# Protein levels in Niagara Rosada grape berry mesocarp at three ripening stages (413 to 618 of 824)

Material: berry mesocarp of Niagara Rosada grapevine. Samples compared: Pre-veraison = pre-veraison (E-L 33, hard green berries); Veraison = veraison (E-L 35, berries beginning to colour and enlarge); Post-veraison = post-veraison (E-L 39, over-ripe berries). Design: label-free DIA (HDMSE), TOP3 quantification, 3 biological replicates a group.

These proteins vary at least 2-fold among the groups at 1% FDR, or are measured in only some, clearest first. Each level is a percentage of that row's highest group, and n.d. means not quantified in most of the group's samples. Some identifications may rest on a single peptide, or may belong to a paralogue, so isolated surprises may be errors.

| symbol | accession | name | Pre-veraison | Veraison | Post-veraison |
| --- | --- | --- | --- | --- | --- |
| VIT_04s0023g02310 | D7SP88 | Salicylate carboxymethyltransferase | 28 | 100 | 71 |
| VIT_08s0056g00500 | F6HMT2 | Uncharacterized protein | 25 | 47 | 100 |
| VIT_12s0028g01600 | F6H539 | AAA domain-containing protein | 100 | 77 | 36 |
| VIT_13s0019g02360 | F6HNT7 | Delta-1-pyrroline-5-carboxylate synthase | 100 | 60 | 33 |
| VIT_11s0016g04290 | F6HH42 | ECH_2 domain-containing protein | 26 | 81 | 100 |
| VIT_06s0004g05920 | A5B6U5 | Proliferating cell nuclear antigen | 100 | 23 | 29 |
| VIT_10s0092g00120 | D7U8D8 | Gamma-soluble NSF attachment protein | 29 | 75 | 100 |
| VIT_19s0090g00390 | D7T8C3 | Reactive Intermediate Deaminase A, chloroplastic | 100 | 36 | 29 |
| VIT_00s0207g00210 | F6I229 | 33 kDa subunit of oxygen evolving system of photosystem II | 100 | 79 | 33 |
| VIT_13s0064g01260 | F6HBA8 | DRT100-like protein | 31 | 100 | 45 |
| VIT_17s0000g05540 | D7SIH5 | Plasma membrane ATPase | 100 | 36 | 39 |
| VIT_03s0091g00740 | D7SXR1 | EGF_CA domain-containing protein | 100 | 37 | 29 |
| VIT_03s0180g00130 | F6I5Y5 | D-3-phosphoglycerate dehydrogenase | 100 | 38 | 30 |
| VIT_18s0001g06200 | F6H0X1 | Serine/threonine-protein phosphatase 2A activator | 32 | 85 | 100 |
| VIT_04s0008g07400 | F6H3M3 | NAD(P)-bd_dom domain-containing protein | 24 | 55 | 100 |
| VIT_09s0002g02400 | F6HY30 | PRA1 family protein | 30 | 58 | 100 |
| VIT_06s0004g01310 | F6GUE3 | Enoyl-[acyl-carrier-protein] reductase [NADH], chloroplastic | 100 | 31 | 47 |
| VIT_00s0264g00030 | D7T1R6 | Aconitate hydratase | 100 | 66 | 33 |
| VIT_03s0063g02450 | D7TQ06 | Coatomer subunit gamma | 100 | 94 | 31 |
| VIT_14s0066g01320 | D7TWQ4 | Formate dehydrogenase, mitochondrial | 35 | 64 | 100 |
| VIT_16s0098g00830 | E0CVD7 | NAC-A/B domain-containing protein | 100 | 53 | 34 |
| VIT_05s0020g04080 | F6HDT7 | Acireductone dioxygenase 2 | 35 | 56 | 100 |
| VIT_14s0066g00960 | A5B8K3 | Glutaredoxin domain-containing protein | 30 | 60 | 100 |
| VIT_18s0041g00430 | F6I407 | Patellin-5 | 35 | 100 | 64 |
| VIT_07s0031g01230 | D7SW25 | Ribosomal_L7Ae domain-containing protein | 100 | 36 | 23 |
| 2KGR | A5CAL1 | Glyoxylate/hydroxypyruvate/pyruvate reductase 2KGR | 100 | 33 | 38 |
| VIT_18s0001g15090 | F6GZU4 | Ras-related protein RABC1 | 27 | 66 | 100 |
| VIT_16s0098g01230 | E0CV99 | Cytochrome b5 heme-binding domain-containing protein | 37 | 61 | 100 |
| VIT_09s0070g00050 | D7U865 | 40S ribosomal protein S12 | 100 | 32 | 42 |
| VIT_19s0085g00720 | D7T0T9 | 3-deoxy-8-phosphooctulonate synthase | 24 | 68 | 100 |
| VIT_02s0033g01060 | D7U3X7 | Methanol O-anthraniloyltransferase | 22 | 100 | 76 |
| VIT_06s0004g02330 | D7SL30 | Assimilatory sulfite reductase (ferredoxin) | 100 | 23 | 19 |
| VIT_04s0023g03210 | F6GWN8 | Ribosomal_L2_C domain-containing protein | 21 | 100 | 47 |
| VIT_04s0008g06320 | D7SV17 | Protein MEMO1 | 35 | 95 | 100 |
| VIT_03s0038g03270 | D7U4X1 | Protein kinase domain-containing protein | 35 | 69 | 100 |
| VIT_14s0006g03200 | D7TT48 | T-complex protein 1 subunit zeta 1 | 100 | 49 | 34 |
| VIT_11s0118g00370 | F6HCH1 | Fe2OG dioxygenase domain-containing protein | n.d. | 34 | 100 |
| VIT_19s0015g01190 | A5AI12 | UBC core domain-containing protein | 31 | 57 | 100 |
| VIT_08s0007g07000 | F6HLF6 | Dirigent protein | 28 | 56 | 100 |
| VIT_15s0021g00480 | D7SM53 | Dynamin-related protein 1E | 100 | 32 | 29 |
| VIT_12s0057g01470 | D7TDB5 | Ras-related protein RABB1c | 36 | 72 | 100 |
| VIT_17s0000g06270 | F6GT74 | Malate dehydrogenase | 100 | 33 | 47 |
| VIT_09s0002g04810 | F6HX23 | Coatomer subunit beta' | 100 | 42 | 35 |
| VIT_06s0004g02890 | F6GU04 | Protein disulfide-isomerase | 100 | 45 | 33 |
| VIT_08s0040g02540 | F6HQY5 | Diaminopimelate epimerase | 100 | 31 | 52 |
| VIT_09s0002g02150 | D7U001 | CAF1C_H4-bd domain-containing protein | 100 | 49 | 33 |
| VIT_09s0018g01940 | A5B2Z7 | Pyruvate dehydrogenase E1 component subunit alpha | 30 | 73 | 100 |
| VIT_04s0044g01410 | F6I0D9 | Photosystem I reaction center subunit N, chloroplastic | 31 | 100 | 57 |
| VIT_05s0051g00590 | D7TS74 | Pectate lyase | 52 | 100 | 26 |
| VIT_04s0023g00780 | D7SPM8 | Membrane-associated 30 kDa protein, chloroplastic | 100 | 58 | 24 |
| VIT_08s0007g00530 | F6HL96 | NAD(P)-bd_dom domain-containing protein | 100 | 43 | 34 |
| VIT_03s0063g00070 | F6HQ88 | Polyadenylate-binding protein | 100 | 49 | 28 |
| VIT_04s0079g00530 | A5BX54 | Isocitrate dehydrogenase | 100 | 58 | 37 |
| VIT_19s0014g01640 | E0CSB6 | Malate dehydrogenase | 36 | 100 | 99 |
| VIT_05s0020g04130 | D7T743 | Aldo_ket_red domain-containing protein | 34 | 100 | 88 |
| PURA | D7TI00 | Adenylosuccinate synthetase, chloroplastic | 100 | 47 | 36 |
| VIT_18s0001g01030 | F6H0E3 | protein-disulfide reductase | 29 | 100 | 82 |
| VIT_01s0127g00440 | F6HHV7 | ADP-ribosylation factor | 61 | 32 | 100 |
| VIT_18s0001g09460 | E0CP56 | Snakin-1 | 31 | 100 | 67 |
| VIT_06s0080g00880 | D7TCR2 | Nicalin | 100 | 48 | 33 |
| VIT_03s0091g00700 | D7SXR5 | ATP-dependent Clp protease proteolytic subunit | 100 | 33 | 25 |
| VIT_13s0019g02530 | D7TLL2 | Cucumisin | 98 | 100 | 36 |
| VIT_09s0002g00320 | F6HXK8 | Pectinesterase | 100 | 27 | n.d. |
| VIT_02s0025g02010 | D7TVK9 | PCI domain-containing protein | 41 | 31 | 100 |
| VIT_14s0006g01410 | D7TSR0 | PfkB domain-containing protein | 100 | 31 | 35 |
| VIT_09s0002g06100 | F6HX95 | MPN domain-containing protein | 100 | 61 | 33 |
| VIT_05s0062g00210 | A5B4N7 | V-type proton ATPase subunit F | 37 | 31 | 100 |
| VIT_12s0028g03130 | E0CTI4 | 26S proteasome non-ATPase regulatory subunit 2 homolog | 100 | 86 | 36 |
| VIT_18s0001g02510 | E0CR49 | Protein disulfide-isomerase | 100 | 66 | 38 |
| VIT_03s0038g02090 | F6I115 | PLCXc domain-containing protein | 100 | 55 | 32 |
| VIT_08s0007g05370 | F6HK98 | Str_synth domain-containing protein | 36 | 86 | 100 |
| VIT_13s0067g00270 | F6HC03 | 60S acidic ribosomal protein P0 | 100 | 63 | 38 |
| VIT_05s0077g02040 | D7SYB8 | FAA_hydrolase domain-containing protein | 23 | 70 | 100 |
| PIP1 | Q0MX16 | Putative aquaporin | 38 | 93 | 100 |
| VIT_06s0004g00500 | F6GUN0 | TOG domain-containing protein | 37 | 66 | 100 |
| gdhA | Q9FES0 | Glutamate dehydrogenase | 35 | 100 | 59 |
| VIT_06s0009g00810 | F6HAB0 | beta-glucosidase | 100 | 69 | 34 |
| VIT_05s0062g01180 | F6I4A5 | Importin N-terminal domain-containing protein | 36 | 96 | 100 |
| VIT_18s0001g09420 | F6GZN9 | PRISE-like Rossmann-fold domain-containing protein | 40 | 100 | 84 |
| VIT_17s0000g08410 | D7SHS0 | Peroxisomal membrane protein PEX14 | 100 | 47 | 32 |
| VIT_04s0079g00610 | D7TA35 | Usp domain-containing protein | 41 | 68 | 100 |
| VIT_18s0001g06720 | D7TLI1 | Rieske domain-containing protein | 100 | 29 | n.d. |
| VIT_04s0044g01130 | D7U4F6 | Alcohol dehydrogenase 1 | 41 | 46 | 100 |
| VIT_01s0011g04490 | F6HFL0 | ATP synthase subunit beta | 100 | 99 | 41 |
| VIT_03s0063g00830 | F6HQD8 | Abhydrolase_3 domain-containing protein | 32 | 53 | 100 |
| VIT_05s0051g00720 | D7TS82 | acetyl-CoA C-acyltransferase | 100 | 49 | 32 |
| VIT_03s0038g02320 | F6I106 | L-ascorbate peroxidase | 100 | 33 | 28 |
| VIT_14s0060g00820 | A5AIE0 | Epimerase domain-containing protein | 100 | 33 | n.d. |
| VIT_13s0019g04140 | A5AE63 | Chlorophyll a-b binding protein, chloroplastic | 100 | 77 | 26 |
| VIT_07s0104g01810 | D7TNZ9 | Glutathione transferase | 100 | 34 | 63 |
| VIT_04s0008g03770 | D7SUD7 | Aspartate aminotransferase | 40 | 70 | 100 |
| VIT_10s0071g01100 | D7TXW8 | Alpha-galactosidase | 38 | 83 | 100 |
| VIT_04s0023g02280 | D7SP90 | Salicylate carboxymethyltransferase | 31 | 100 | 64 |
| VIT_18s0001g07280 | F6H116 | Glucose-6-phosphate isomerase | 100 | 37 | 45 |
| VIT_19s0177g00220 | D7T0B5 | Electron transfer flavoprotein subunit alpha | 36 | 31 | 100 |
| VIT_09s0002g03620 | D7U0C2 | Malic enzyme | 40 | 85 | 100 |
| VIT_06s0004g06860 | D7SJV3 | Clathrin heavy chain | 100 | 61 | 38 |
| VIT_09s0002g01710 | D7TZW4 | Coatomer subunit zeta | 100 | 61 | 32 |
| VIT_12s0028g02650 | A5BKD0 | Ras-related protein Rab11B | 100 | 90 | 40 |
| VIT_12s0028g01080 | A5B1D3 | PsbP domain-containing protein | 100 | 85 | 41 |
| VIT_17s0000g09230 | F6GSH2 | Plant intracellular Ras-group-related LRR protein 9 | 58 | 34 | 100 |
| VIT_17s0000g03620 | D7SIZ7 | 20 kDa chaperonin, chloroplastic | 100 | 47 | 40 |
| VIT_14s0030g01810 | F6HTT2 | 40S ribosomal protein S3a | 39 | 100 | 56 |
| VIT_11s0016g03210 | D7TBH4 | Malic enzyme | 42 | 89 | 100 |
| VIT_03s0038g03110 | F6I0W3 | SEC1 family transport protein SLY1 | 100 | 34 | 32 |
| VIT_12s0035g01740 | D7TGM4 | Dynamin GTPase | 100 | 53 | 33 |
| VIT_19s0027g00780 | F6H4T6 | NADH dehydrogenase [ubiquinone] flavoprotein 1, mitochondrial | 27 | 39 | 100 |
| VIT_04s0008g05330 | F6H316 | RNA helicase | 100 | 30 | n.d. |
| VIT_08s0007g07240 | F6HLE6 | Importin N-terminal domain-containing protein | 35 | 52 | 100 |
| VIT_02s0012g02050 | F6HT52 | PAP_fibrillin domain-containing protein | 32 | 44 | 100 |
| VIT_04s0023g03170 | F6GWP0 | GDP-mannose 4,6-dehydratase | 36 | 100 | 40 |
| VIT_19s0027g00760 | F6H4T7 | Tr-type G domain-containing protein | 100 | 68 | 40 |
| VIT_07s0005g00250 | F6HZ37 | CS domain-containing protein | 100 | 35 | 48 |
| VIT_05s0020g03450 | F6HDQ2 | 40S ribosomal protein S18 | 34 | 100 | 96 |
| VIT_06s0004g05430 | D7SK85 | Tropinone reductase-like, chloroplastic | 34 | 86 | 100 |
| VIT_01s0011g06130 | D7T8H7 | Endoplasmic reticulum transmembrane protein | 36 | 60 | 100 |
| VIT_15s0046g03570 | F6I6H7 | Short-chain dehydrogenase/reductase | 38 | 80 | 100 |
| VIT_19s0085g00600 | D7T0U8 | Glyceraldehyde-3-phosphate dehydrogenase | 82 | 34 | 100 |
| VIT_00s0264g00100 | F6HAH8 | Phospholipase D | 100 | 84 | 31 |
| VIT_07s0104g00610 | D7TPA2 | Glutamine synthetase | n.d. | 31 | 100 |
| VIT_16s0022g00640 | F6HAU1 | BAG family molecular chaperone regulator 7 | 31 | 100 | 85 |
| VIT_12s0028g02180 | A5AH72 | Phosphoenolpyruvate carboxylase | 100 | 72 | 38 |
| VIT_02s0025g03280 | D7TVX5 | Puromycin-sensitive aminopeptidase | 100 | 71 | 40 |
| VIT_17s0000g07610 | D7SHY6 | NADH-ubiquinone reductase complex 1 MLRQ subunit | 100 | 29 | 28 |
| VIT_06s0061g01600 | D7SN28 | 60S acidic ribosomal protein P2B | 100 | 37 | 64 |
| VIT_06s0080g00980 | F6HHD0 | Secoisolariciresinol dehydrogenase | 33 | 74 | 100 |
| VIT_16s0098g01630 | E0CV68 | Importin N-terminal domain-containing protein | 38 | 67 | 100 |
| VIT_00s0551g00010 | A5B9M3 | Aconitase_C domain-containing protein | 100 | 43 | 47 |
| VIT_18s0072g00970 | D7SR99 | PDZ domain-containing protein | 100 | 41 | 36 |
| VIT_11s0065g00140 | F6H9N7 | Protein kinase domain-containing protein | 28 | 73 | 100 |
| VIT_18s0001g15450 | F6H098 | Alcohol dehydrogenase 1 | 27 | 74 | 100 |
| VIT_16s0098g00850 | F6H775 | Caffeic acid 3-O-methyltransferase | 34 | 83 | 100 |
| VIT_18s0001g14450 | E0CQ75 | Ferredoxin--NADP reductase, chloroplastic | 100 | 27 | n.d. |
| VIT_08s0040g01480 | D7TQP5 | Cell division cycle protein 48-like | 100 | 53 | 41 |
| VIT_00s0670g00010 | D7TYZ1 | T-complex protein 1 subunit eta | 100 | 42 | 41 |
| VIT_16s0022g02100 | D7T1V9 | Embryo-specific protein ATS3B | 43 | 79 | 100 |
| VIT_13s0073g00610 | D7T3A6 | Ubiquitinyl hydrolase 1 | 34 | 41 | 100 |
| VIT_15s0021g02700 | D7SLR0 | Expansin-B2 | n.d. | 100 | 36 |
| VIT_01s0011g00560 | A5B3K2 | Plasma membrane-associated cation-binding protein 1 | 44 | 87 | 100 |
| VIT_19s0014g01020 | F6H1W7 | Plug_translocon domain-containing protein | 94 | 100 | 35 |
| VIT_01s0011g00570 | A5AZD0 | X8 domain-containing protein | 36 | 100 | 92 |
| VIT_18s0122g00890 | D7UDD5 | Dolichyl-diphosphooligosaccharide--protein glycosyltransferase subunit 1 | 100 | 39 | n.d. |
| VIT_09s0002g02330 | D7U016 | Uncharacterized protein | 100 | 53 | 38 |
| VIT_09s0002g01610 | F6HXY6 | Midasin | 40 | 70 | 100 |
| VIT_13s0019g01090 | D7TLU7 | Triosephosphate isomerase, cytosolic | 35 | 59 | 100 |
| VIT_07s0005g05850 | D7U3G3 | Uncharacterized protein | 100 | 32 | 68 |
| VIT_01s0026g02340 | F6HPC4 | Methyltransferase | 100 | 39 | n.d. |
| VIT_07s0005g02010 | D7U2N2 | Nitrogen regulatory protein P-II-like | 100 | 40 | 73 |
| VIT_03s0038g02510 | D7U543 | glycerate dehydrogenase | 100 | 36 | 41 |
| VIT_11s0206g00120 | D7SSP3 | Lipocln_cytosolic_FA-bd_dom domain-containing protein | 39 | 100 | 77 |
| VIT_09s0002g08670 | F6HXR4 | Acetylornithine transaminase | 39 | 42 | 100 |
| VIT_01s0146g00310 | F6I1P0 | Pyruvate dehydrogenase E1 component subunit beta | 45 | 71 | 100 |
| VIT_14s0066g01080 | F6HUY6 | ADP-ribosylation factor | 36 | 100 | n.d. |
| VIT_13s0019g00840 | A5BIN1 | UDP-glucuronate decarboxylase | 42 | 55 | 100 |
| VIT_04s0023g00670 | D7SPN8 | W2 domain-containing protein | 98 | 100 | 36 |
| VIT_02s0025g01330 | D7TVE6 | Rhamnogalacturonase A/B/Epimerase-like pectate lyase domain-containing protein | 41 | 88 | 100 |
| VIT_18s0001g11270 | F6H1E8 | SERPIN domain-containing protein | 34 | 64 | 100 |
| VIT_07s0005g01330 | D7U2H1 | small monomeric GTPase | 41 | 58 | 100 |
| VIT_07s0031g02560 | D7SWF9 | RCC1-like domain-containing protein | 100 | 45 | n.d. |
| VIT_05s0077g02300 | F6H6Y6 | UDP-glucuronate decarboxylase | 100 | 48 | 41 |
| VIT_10s0071g01060 | F6HVY1 | Pyruvate kinase | 44 | 83 | 100 |
| VIT_05s0077g01430 | D7SY66 | Importin subunit alpha | 35 | 43 | 100 |
| VIT_11s0052g01030 | D7SQ96 | Mitochondrial outer membrane protein porin 6 | 100 | 51 | 33 |
| VIT_12s0028g03380 | F6H5F0 | ADP/ATP translocase | 100 | 38 | 67 |
| VIT_08s0007g03970 | F6HKH2 | Glutaredoxin-dependent peroxiredoxin | 100 | 43 | 50 |
| VIT_05s0020g01180 | D7T6C5 | AAA domain-containing protein | 100 | n.d. | 41 |
| VIT_01s0026g01640 | D7TNE5 | PHB domain-containing protein | 38 | 81 | 100 |
| VIT_03s0088g01250 | D7T3I7 | Aldo_ket_red domain-containing protein | 100 | 44 | 48 |
| VIT_06s0004g04470 | F6GV26 | Heat shock cognate 70 kDa protein | 46 | 100 | 66 |
| VIT_08s0007g01630 | F6HKY1 | Tubulin beta chain | 100 | 58 | 43 |
| VIT_02s0025g03270 | D7TVX4 | Uncharacterized protein | 100 | 88 | 37 |
| VIT_11s0016g02950 | D7TBE7 | Profilin | 30 | 84 | 100 |
| VIT_03s0091g00970 | D7SXP2 | ADP-ribosylation factor-like protein 8a | 25 | 39 | 100 |
| VIT_00s0515g00010 | F6HRV9 | Phospholipase/carboxylesterase/thioesterase domain-containing protein | n.d. | 40 | 100 |
| VIT_08s0056g00810 | F6HMV2 | GrpE protein homolog | 100 | 40 | 36 |
| VIT_13s0139g00170 | F6HVE9 | Uridine 5'-monophosphate synthase | 50 | 41 | 100 |
| VIT_14s0066g00800 | F6HUX3 | DUF1421 domain-containing protein | 39 | 100 | 88 |
| VIT_02s0012g01330 | D7TTW7 | Arf-GAP domain-containing protein | 100 | 52 | 34 |
| VIT_17s0000g06980 | A5C4J2 | 40S ribosomal protein S19-3 | 65 | 30 | 100 |
| VIT_08s0040g02490 | D7TQG2 | Ras-related protein RABE1c | 100 | 61 | 37 |
| VIT_00s0199g00140 | F6GZ60 | 14_3_3 domain-containing protein | 41 | 52 | 100 |
| VIT_11s0037g00070 | D7U1A1 | Aldedh domain-containing protein | 100 | 52 | 42 |
| VIT_05s0020g02540 | D7T6Q0 | DLH domain-containing protein | n.d. | 23 | 100 |
| VIT_19s0014g02890 | E0CSM0 | Thioredoxin domain-containing protein | 100 | 57 | 41 |
| VIT_00s0532g00030 | D7TRU8 | Thioredoxin domain-containing protein | 28 | 39 | 100 |
| VIT_18s0001g07130 | F6H105 | GRAM domain-containing protein | 41 | 79 | 100 |
| VIT_04s0044g00020 | F6I0K4 | Catalase | 100 | 65 | 44 |
| VIT_02s0025g04730 | F6HUJ5 | glyoxylate reductase (NADP(+)) | 45 | 100 | 31 |
| VIT_14s0006g01660 | D7TSS8 | Pyridoxal kinase | 37 | 65 | 100 |
| VIT_03s0038g01930 | A5BQN6 | Peptidyl-prolyl cis-trans isomerase | 42 | 75 | 100 |
| VIT_00s1355g00010 | D7TGE8 | ATP-dependent Clp protease proteolytic subunit | 100 | 30 | n.d. |
| VIT_14s0128g00370 | D7U1Z6 | Serine--tRNA ligase | 41 | 53 | 100 |
| VIT_05s0094g00930 | F6HAX8 | HotDog ACOT-type domain-containing protein | 40 | 100 | 58 |
| VIT_16s0013g00520 | D7U755 | GTP-binding protein YPTM2 | 49 | 95 | 100 |
| VIT_07s0005g01530 | D7U2J1 | ATP-dependent Clp protease proteolytic subunit | 100 | 44 | 44 |
| VIT_06s0004g03240 | A5AFS1 | Elongation factor 1-alpha | 100 | 58 | 43 |
| VIT_09s0002g06160 | F6HX98 | Protein kinase domain-containing protein | 40 | 100 | 33 |
| VIT_03s0097g00590 | D7TY71 | Mitochondrial import receptor subunit TOM40-1 | 100 | 53 | 37 |
| VIT_11s0052g00290 | F6GXJ2 | 60S ribosomal protein L7-4 | 100 | 70 | 43 |
| VIT_04s0008g05650 | D7SUW1 | Vesicle-associated membrane protein 711 | 42 | 49 | 100 |
| VIT_01s0127g00740 | F6HHU0 | Pterin-binding domain-containing protein | 100 | 84 | 32 |
| VIT_18s0001g01080 | F6H0E6 | Thioredoxin-like fold domain-containing protein | n.d. | 41 | 100 |
| VIT_18s0072g00340 | F6GY49 | 60S ribosomal protein L3 | 34 | 100 | 65 |
| VIT_12s0059g00770 | D7TE88 | L-ascorbate oxidase-like | 35 | 100 | 46 |
| VIT_02s0033g00420 | F6I063 | 40S ribosomal protein S28 | 100 | 54 | 41 |
| VIT_01s0011g05370 | F6HFF7 | Phosphoglucomutase (alpha-D-glucose-1,6-bisphosphate-dependent) | 46 | 100 | 89 |